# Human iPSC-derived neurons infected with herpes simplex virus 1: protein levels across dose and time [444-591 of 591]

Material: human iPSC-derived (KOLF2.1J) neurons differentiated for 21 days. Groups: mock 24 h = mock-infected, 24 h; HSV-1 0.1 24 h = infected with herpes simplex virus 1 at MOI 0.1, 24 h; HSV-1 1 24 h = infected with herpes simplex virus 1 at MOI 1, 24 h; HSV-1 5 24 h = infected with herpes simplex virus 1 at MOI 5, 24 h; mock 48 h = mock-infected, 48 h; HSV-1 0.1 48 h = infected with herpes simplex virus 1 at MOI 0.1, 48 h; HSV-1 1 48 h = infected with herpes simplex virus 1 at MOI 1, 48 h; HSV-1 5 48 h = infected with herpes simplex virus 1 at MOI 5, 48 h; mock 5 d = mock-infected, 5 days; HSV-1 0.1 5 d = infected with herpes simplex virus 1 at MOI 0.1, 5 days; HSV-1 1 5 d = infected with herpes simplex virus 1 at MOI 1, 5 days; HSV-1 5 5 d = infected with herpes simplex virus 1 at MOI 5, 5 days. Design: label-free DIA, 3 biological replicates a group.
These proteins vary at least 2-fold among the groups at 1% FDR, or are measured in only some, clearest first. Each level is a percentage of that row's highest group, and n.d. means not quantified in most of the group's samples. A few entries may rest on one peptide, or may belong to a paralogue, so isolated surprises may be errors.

gene	accession	protein name	matched species	mock 24 h	HSV-1 0.1 24 h	HSV-1 1 24 h	HSV-1 5 24 h	mock 48 h	HSV-1 0.1 48 h	HSV-1 1 48 h	HSV-1 5 48 h	mock 5 d	HSV-1 0.1 5 d	HSV-1 1 5 d	HSV-1 5 5 d
TCAF1	Q9Y4C2	TRPM8 channel-associated factor 1	Homo sapiens	54	100	88	51	66	49	51	52	57	42	46	33
DENND1A	Q8TEH3	DENN domain-containing protein 1A	Homo sapiens	100	83	77	90	86	92	87	88	91	70	75	36
OAT	P04181	Ornithine aminotransferase, mitochondrial	Homo sapiens	64	100	99	56	95	60	51	54	83	52	46	36
DAP3	P51398	Small ribosomal subunit protein mS29	Homo sapiens	100	91	95	79	90	78	75	67	85	64	67	35
ZNF706	Q9Y5V0	Zinc finger protein 706	Homo sapiens	79	95	100	72	85	68	58	64	94	63	37	55
ZCRB1	Q8TBF4	Zinc finger CCHC-type and RNA-binding motif-containing protein 1	Homo sapiens	80	100	88	54	62	71	41	64	54	48	49	51
WIZ	O95785	Protein Wiz	Homo sapiens	63	100	82	58	60	69	45	74	56	33	40	68
PALM3	A6NDB9	Paralemmin-3	Homo sapiens	35	44	55	54	40	86	100	98	64	67	90	85
DDX51	Q8N8A6	ATP-dependent RNA helicase DDX51	Homo sapiens	62	100	61	47	49	42	57	47	47	37	54	57
EBNA1BP2	Q99848	Probable rRNA-processing protein EBP2	Homo sapiens	80	100	83	78	74	73	63	64	79	43	47	61
MIF	P14174	Macrophage migration inhibitory factor	Homo sapiens	77	89	82	81	80	78	81	100	80	79	44	68
MRPS28	Q9Y2Q9	Small ribosomal subunit protein bS1m	Homo sapiens	70	100	72	65	60	57	62	53	66	46	44	42
MKLN1	Q9UL63	Muskelin	Homo sapiens	94	95	100	72	51	64	61	48	47	n.d.	39	47
CDC42EP4	Q9H3Q1	Cdc42 effector protein 4	Homo sapiens	77	51	90	87	100	96	79	82	86	45	46	48
STX6	O43752	Syntaxin-6	Homo sapiens	46	45	50	62	81	100	95	78	77	88	85	87
SELENOS	Q9BQE4	Selenoprotein S	Homo sapiens	43	95	100	46	54	73	35	50	57	35	n.d.	35
ZC2HC1A	Q96GY0	Zinc finger C2HC domain-containing protein 1A	Homo sapiens	97	54	69	100	84	85	95	90	100	56	46	50
ARMCX4	Q5H9R4	Armadillo repeat-containing X-linked protein 4	Homo sapiens	85	97	93	77	100	92	74	47	82	39	38	n.d.
SPOCK2	Q92563	Testican-2	Homo sapiens	42	63	69	48	96	48	47	52	100	49	39	67
SLC35A4	L0R6Q1	SLC35A4 upstream open reading frame protein	Homo sapiens	94	100	73	66	66	49	58	88	61	57	34	61
KLHL11	Q9NVR0	Kelch-like protein 11	Homo sapiens	85	100	79	61	76	66	56	59	73	43	57	47
MRPS15	P82914	Small ribosomal subunit protein uS15m	Homo sapiens	81	100	83	62	79	68	52	54	71	46	45	46
SF1	Q15637	Splicing factor 1	Homo sapiens	91	55	100	93	82	98	90	76	83	55	47	56
ZFPL1	O95159	Zinc finger protein-like 1	Homo sapiens	73	100	85	78	76	76	73	79	64	63	47	60
BEND4	Q6ZU67	BEN domain-containing protein 4	Homo sapiens	n.d.	100	98	n.d.	63	n.d.	n.d.	n.d.	39	n.d.	n.d.	n.d.
NIPSNAP1	Q9BPW8	Protein NipSnap homolog 1	Homo sapiens	71	41	58	74	66	71	77	63	74	88	100	94
KDM3A	Q9Y4C1	Lysine-specific demethylase 3A	Homo sapiens	57	100	73	59	80	53	50	48	44	n.d.	36	n.d.
BIRC2	Q13490	Baculoviral IAP repeat-containing protein 2	Homo sapiens	100	81	84	81	71	71	64	71	93	54	45	52
MRPL32	Q9BYC8	Large ribosomal subunit protein bL32m	Homo sapiens	72	100	73	51	63	61	49	55	63	42	46	47
RPL4	P36578	Large ribosomal subunit protein uL4	Homo sapiens	88	100	100	85	96	86	82	73	78	71	65	48
RAD21	O60216	Double-strand-break repair protein rad21 homolog	Homo sapiens	66	100	70	65	71	79	70	74	69	45	52	65
LSM3	P62310	U6 snRNA-associated Sm-like protein LSm3	Homo sapiens	82	98	100	83	76	92	76	95	66	63	43	52
ALDOC	P09972	Fructose-bisphosphate aldolase C	Homo sapiens	53	38	62	62	82	72	59	63	100	84	43	52
POLDIP3	Q9BY77	Polymerase delta-interacting protein 3	Homo sapiens	92	83	100	95	93	93	72	70	91	42	68	75
RPS15A	P62244	Small ribosomal subunit protein uS8	Homo sapiens	78	100	78	65	64	63	57	62	51	50	51	42
DCAF5	Q96JK2	DDB1- and CUL4-associated factor 5	Homo sapiens	61	100	77	56	63	57	44	51	50	42	49	61
ARFIP2	P53365	Arfaptin-2	Homo sapiens	47	58	42	63	63	55	66	59	49	86	100	73
BRI3	O95415	Membrane protein BRI3	Homo sapiens	42	46	77	90	83	92	54	59	100	62	72	64
ZWILCH	Q9H900	Protein zwilch homolog	Homo sapiens	59	100	58	59	53	42	51	53	43	40	46	n.d.
HMCES	Q96FZ2	Abasic site processing protein HMCES	Homo sapiens	74	100	93	67	95	59	69	50	66	45	50	60
MOB3A	Q96BX8	MOB kinase activator 3A	Homo sapiens	82	100	96	61	79	78	47	74	75	45	67	67
RLF	Q13129	Zinc finger protein Rlf	Homo sapiens	53	59	100	44	58	49	36	49	75	60	47	66
RPL14	P50914	Large ribosomal subunit protein eL14	Homo sapiens	83	100	64	78	70	67	71	55	53	56	50	37
RP9	Q8TA86	Retinitis pigmentosa 9 protein	Homo sapiens	82	79	100	94	61	64	62	84	68	45	42	41
FNBP1	Q96RU3	Formin-binding protein 1	Homo sapiens	69	50	77	79	78	74	72	71	100	60	43	53
NAPG	Q99747	Gamma-soluble NSF attachment protein	Homo sapiens	46	78	66	70	74	67	75	87	70	97	98	100
GRIA1	P42261	Glutamate receptor 1	Homo sapiens	82	66	100	58	82	62	44	53	86	39	40	39
PRKCA	P17252	Protein kinase C alpha type	Homo sapiens	57	48	63	65	71	83	81	74	86	100	91	98
MRPL19	P49406	Large ribosomal subunit protein bL19m	Homo sapiens	64	100	75	60	63	65	59	56	68	59	56	44
XKR7	Q5GH72	XK-related protein 7	Homo sapiens	62	43	55	67	59	61	62	59	79	82	80	100
MSMO1	Q15800	Methylsterol monooxygenase 1	Homo sapiens	83	81	100	74	82	83	65	55	75	48	45	61
TMPO	P42167	Lamina-associated polypeptide 2, isoforms beta/gamma	Homo sapiens	75	71	76	99	80	100	78	90	89	60	42	65
SDAD1	Q9NVU7	Protein SDA1 homolog	Homo sapiens	65	100	60	60	60	55	57	49	47	39	52	37
TCF20	Q9UGU0	Transcription factor 20	Homo sapiens	47	100	41	42	56	54	45	44	49	40	50	37
TXNRD2	Q9NNW7	Thioredoxin reductase 2, mitochondrial	Homo sapiens	62	50	69	68	66	78	73	70	76	89	98	100
LAMP2	P13473	Lysosome-associated membrane glycoprotein 2	Homo sapiens	86	82	98	87	71	100	80	76	98	77	51	42
TPD52L1	Q16890	Tumor protein D53	Homo sapiens	76	85	100	69	76	93	91	92	64	56	63	42
STMN1	P16949	Stathmin	Homo sapiens	45	43	40	56	46	82	100	67	50	70	40	45
GPT2	Q8TD30	Alanine aminotransferase 2	Homo sapiens	73	68	64	72	80	66	61	61	100	44	50	59
RIMS3	Q9UJD0	Regulating synaptic membrane exocytosis protein 3	Homo sapiens	60	46	63	64	60	66	60	61	100	78	83	72
GSTA4	O15217	Glutathione S-transferase A4	Homo sapiens	94	75	100	70	80	67	73	69	67	63	56	48
RAB40B/RAB40C	Q12829	Ras-related protein Rab-40B	Homo sapiens	100	91	83	56	50	63	44	42	44	48	42	39
ALKBH5	Q6P6C2	RNA demethylase ALKBH5	Homo sapiens	71	100	61	71	67	63	63	60	71	49	62	45
PDZD4	Q76G19	PDZ domain-containing protein 4	Homo sapiens	n.d.	100	87	70	69	76	n.d.	n.d.	100	74	n.d.	38
CELF2	O95319	CUGBP Elav-like family member 2	Homo sapiens	65	100	91	73	77	74	69	66	68	47	45	44
FLYWCH1/FLYWCH2	Q4VC44	FLYWCH-type zinc finger-containing protein 1	Homo sapiens	87	100	97	88	90	96	99	84	96	49	47	52
RHBDD2	Q6NTF9	Rhomboid domain-containing protein 2	Homo sapiens	88	100	76	67	66	61	64	55	53	56	47	49
MPPED2	Q15777	Metallophosphoesterase MPPED2	Homo sapiens	80	61	78	81	80	82	88	87	100	76	51	45
CALB2	P22676	Calretinin	Homo sapiens	67	85	80	83	86	100	85	85	89	68	40	51
LSM4	Q9Y4Z0	U6 snRNA-associated Sm-like protein LSm4	Homo sapiens	89	89	80	90	78	81	80	100	79	65	50	58
ORF2	P09267	Membrane protein 2	Varicella-zoster virus	n.d.	95	n.d.	47	n.d.	39	46	n.d.	n.d.	56	100	n.d.
PRNP	P04156	Major prion protein	Homo sapiens	66	56	60	72	69	100	71	58	87	50	42	39
SCN9A	Q15858	Sodium channel protein type 9 subunit alpha	Homo sapiens	68	77	93	63	87	68	56	44	100	65	57	55
TRIP12	Q14669	E3 ubiquitin-protein ligase TRIP12	Homo sapiens	71	100	78	59	68	56	55	54	57	44	44	40
RIOK3	O14730	Serine/threonine-protein kinase RIO3	Homo sapiens	97	100	78	79	81	87	69	72	94	58	67	44
SLC25A29	Q8N8R3	Mitochondrial basic amino acids transporter	Homo sapiens	85	100	86	64	93	81	56	60	81	58	57	45
GTF2F1	P35269	General transcription factor IIF subunit 1	Homo sapiens	83	71	100	95	89	85	81	82	83	64	49	63
TDP2	O95551	Tyrosyl-DNA phosphodiesterase 2	Homo sapiens	83	100	77	69	57	39	55	69	79	54	45	66
CHL1	O00533	Neural cell adhesion molecule L1-like protein	Homo sapiens	62	95	87	40	79	52	42	39	100	43	n.d.	n.d.
C12orf57	Q99622	Protein C10	Homo sapiens	43	47	55	59	56	60	51	64	74	85	100	95
LANCL1	O43813	Glutathione S-transferase LANCL1	Homo sapiens	67	48	71	78	83	77	80	76	93	84	98	100
TMEM151B	Q8IW70	Transmembrane protein 151B	Homo sapiens	76	42	100	74	83	87	71	78	98	91	88	87
CTSA	P10619	Lysosomal protective protein	Homo sapiens	95	82	100	82	81	95	75	84	95	50	65	52
SYK	P43405	Tyrosine-protein kinase SYK	Homo sapiens	74	45	80	74	79	73	75	82	98	90	100	84
SCAPER	Q9BY12	S phase cyclin A-associated protein in the endoplasmic reticulum	Homo sapiens	72	89	99	53	100	70	61	46	70	51	63	45
SGF29	Q96ES7	SAGA-associated factor 29	Homo sapiens	100	93	99	77	69	83	73	84	93	49	61	68
SLC25A53	Q5H9E4	Solute carrier family 25 member 53	Homo sapiens	100	73	78	63	64	69	67	59	93	72	54	44
EDEM3	Q9BZQ6	ER degradation-enhancing alpha-mannosidase-like protein 3	Homo sapiens	70	94	100	63	74	62	63	59	78	48	58	45
DTNA	Q9Y4J8	Dystrobrevin alpha	Homo sapiens	90	77	100	84	91	78	83	94	79	50	46	49
POLR2B	P30876	DNA-directed RNA polymerase II subunit RPB2	Homo sapiens	72	100	72	64	82	65	66	65	73	45	51	45
PSPH	P78330	Phosphoserine phosphatase	Homo sapiens	62	70	73	90	74	86	79	84	100	70	42	55
APC2	O95996	Adenomatous polyposis coli protein 2	Homo sapiens	66	97	100	54	98	56	50	46	100	47	48	56
MIA2/CTAGE1	Q96PC5	Melanoma inhibitory activity protein 2	Homo sapiens	42	86	51	43	46	73	58	67	55	76	100	92
CHGA	P10645	Chromogranin-A	Homo sapiens	43	54	83	57	97	100	92	83	62	68	50	56
ARHGAP23	Q9P227	Rho GTPase-activating protein 23	Homo sapiens	52	45	66	70	66	77	63	63	100	74	67	72
CPEB2	Q7Z5Q1	Cytoplasmic polyadenylation element-binding protein 2	Homo sapiens	99	96	95	77	90	87	94	65	100	49	50	63
PTPRU	Q92729	Receptor-type tyrosine-protein phosphatase U	Homo sapiens	68	80	99	77	100	68	57	84	77	52	47	76
FTSJ3	Q8IY81	pre-rRNA 2'-O-ribose RNA methyltransferase FTSJ3	Homo sapiens	74	100	80	60	68	61	68	71	71	45	46	53
RPL18	Q07020	Large ribosomal subunit protein eL18	Homo sapiens	100	74	82	95	85	71	71	52	66	56	66	47
HNRNPDL	O14979	Heterogeneous nuclear ribonucleoprotein D-like	Homo sapiens	86	100	73	89	90	86	84	79	82	61	61	44
MAK16	Q9BXY0	Protein MAK16 homolog	Homo sapiens	77	100	92	83	73	68	63	65	70	47	58	43
KLHL9/KLHL13	Q9P2J3	Kelch-like protein 9	Homo sapiens	61	100	87	48	82	52	58	59	72	46	52	45
PDAP1	Q13442	28 kDa heat- and acid-stable phosphoprotein	Homo sapiens	79	61	94	100	95	85	76	68	94	80	46	51
STX1B	P61266	Syntaxin-1B	Homo sapiens	58	44	66	76	75	90	97	78	82	97	94	100
SUSD2	Q9UGT4	Sushi domain-containing protein 2	Homo sapiens	52	46	51	66	57	66	63	72	56	63	71	100
IFT25	Q9Y547	Intraflagellar transport protein 25 homolog	Homo sapiens	50	47	82	100	93	93	94	85	96	77	66	70
PEX5	P50542	Peroxisomal targeting signal 1 receptor	Homo sapiens	53	50	50	57	54	67	71	58	56	78	100	85
ATP2B1/ATP2B4	P20020	Plasma membrane calcium-transporting ATPase 1	Homo sapiens	65	44	71	77	73	79	73	71	74	84	90	100
B4GAT1	O43505	Beta-1,4-glucuronyltransferase 1	Homo sapiens	57	79	100	45	82	61	57	50	87	58	51	56
MRPL16	Q9NX20	Large ribosomal subunit protein uL16m	Homo sapiens	74	100	83	79	72	77	67	60	72	58	59	46
SELENOW	P63302	Selenoprotein W	Homo sapiens	100	n.d.	99	78	81	81	80	82	92	82	45	65
C2CD4C	Q8TF44	C2 calcium-dependent domain-containing protein 4C	Homo sapiens	65	50	65	68	68	60	69	54	74	83	100	73
WDTC1	Q8N5D0	WD and tetratricopeptide repeats protein 1	Homo sapiens	78	98	100	80	98	94	81	68	81	55	48	68
PCYT2	Q99447	Ethanolamine-phosphate cytidylyltransferase	Homo sapiens	78	49	87	92	84	97	88	82	100	99	99	100
ELP3	Q9H9T3	Elongator complex protein 3	Homo sapiens	84	100	85	74	98	90	62	50	81	67	50	49
NRM	Q8IXM6	Nurim	Homo sapiens	76	100	62	59	61	67	58	60	48	58	61	68
CFL1/CFL2	P23528	Cofilin-1	Homo sapiens	93	44	83	93	85	93	91	96	93	100	81	85
TRIM67/TRIM9	Q6ZTA4	Tripartite motif-containing protein 67	Homo sapiens	71	66	87	66	79	72	75	67	100	66	73	47
RPL32	P62910	Large ribosomal subunit protein eL32	Homo sapiens	81	64	100	86	89	81	84	77	76	75	67	50
GABBR1	Q9UBS5	Gamma-aminobutyric acid type B receptor subunit 1	Homo sapiens	89	90	100	64	76	75	62	50	64	47	57	60
WDR37	Q9Y2I8	WD repeat-containing protein 37	Homo sapiens	70	49	81	73	85	89	87	74	93	100	95	90
ZYX	Q15942	Zyxin	Homo sapiens	59	48	64	74	79	100	88	71	68	53	44	61
BSDC1	Q9NW68	BSD domain-containing protein 1	Homo sapiens	49	80	54	56	66	69	63	60	52	100	87	95
HMGN5	P82970	High mobility group nucleosome-binding domain-containing protein 5	Homo sapiens	90	87	89	100	78	79	65	72	61	50	n.d.	74
TXNDC17	Q9BRA2	Thioredoxin domain-containing protein 17	Homo sapiens	60	49	74	70	91	100	98	92	97	75	56	65
PPP1R1C	Q8WVI7	Protein phosphatase 1 regulatory subunit 1C	Homo sapiens	100	96	76	70	77	91	80	89	89	78	46	47
RGS3	P49796	Regulator of G-protein signaling 3	Homo sapiens	60	49	68	68	62	72	60	69	100	83	67	85
MAP3K12	Q12852	Mitogen-activated protein kinase kinase kinase 12	Homo sapiens	69	69	96	62	100	64	56	49	77	49	48	48
MVP	Q14764	Major vault protein	Homo sapiens	55	54	56	67	56	65	66	66	47	78	56	100
LONRF2	Q1L5Z9	LON peptidase N-terminal domain and RING finger protein 2	Homo sapiens	71	100	100	55	80	57	53	48	88	57	47	52
CBX5	P45973	Chromobox protein homolog 5	Homo sapiens	54	100	47	49	53	52	56	57	51	53	56	63
RAD23A/RAD23B	P54725	UV excision repair protein RAD23 homolog A	Homo sapiens	64	74	60	69	72	78	92	100	66	65	49	55
ARL4C	P56559	ADP-ribosylation factor-like protein 4C	Homo sapiens	69	92	100	53	91	69	47	48	74	52	51	52
HMGCL	P35914	Hydroxymethylglutaryl-CoA lyase, mitochondrial	Homo sapiens	67	47	63	74	80	81	70	69	68	80	100	100
PTRHD1	Q6GMV3	Putative peptidyl-tRNA hydrolase PTRHD1	Homo sapiens	57	61	64	59	56	49	72	58	69	85	100	93
MRPL48	Q96GC5	Large ribosomal subunit protein mL48	Homo sapiens	88	100	89	64	71	63	69	66	82	61	61	46
LDHA	P00338	L-lactate dehydrogenase A chain	Homo sapiens	72	79	80	90	92	93	64	98	100	95	47	77
PIP5KL1	Q5T9C9	Phosphatidylinositol 4-phosphate 5-kinase-like protein 1	Homo sapiens	67	59	48	79	63	66	66	84	69	100	76	80
RIMBP2	O15034	RIMS-binding protein 2	Homo sapiens	85	59	90	97	96	95	89	78	100	65	48	86
PFDN6	O15212	Prefoldin subunit 6	Homo sapiens	64	79	76	77	79	95	88	100	86	82	50	49
STK38L	Q9Y2H1	Serine/threonine-protein kinase 38-like	Homo sapiens	76	49	69	80	73	72	76	78	79	90	90	100
C6orf89	Q6UWU4	Bombesin receptor-activated protein C6orf89	Homo sapiens	83	89	77	73	91	81	70	61	100	69	49	58
PRKAR1B	P31321	cAMP-dependent protein kinase type I-beta regulatory subunit	Homo sapiens	52	90	73	50	66	58	54	49	100	59	56	66
COX7A2	P14406	Cytochrome c oxidase subunit 7A2, mitochondrial	Homo sapiens	73	49	87	83	100	66	86	100	71	99	92	60
PRDX2	P32119	Peroxiredoxin-2	Homo sapiens	91	50	87	99	85	88	100	81	94	91	71	77
GPATCH1	Q9BRR8	G patch domain-containing protein 1	Homo sapiens	73	79	85	89	56	71	84	100	81	51	50	54
MRPL11	Q9Y3B7	Large ribosomal subunit protein uL11m	Homo sapiens	89	100	75	74	80	70	66	67	80	61	65	50
TPPP3	Q9BW30	Tubulin polymerization-promoting protein family member 3	Homo sapiens	75	59	67	81	89	100	89	76	82	69	58	50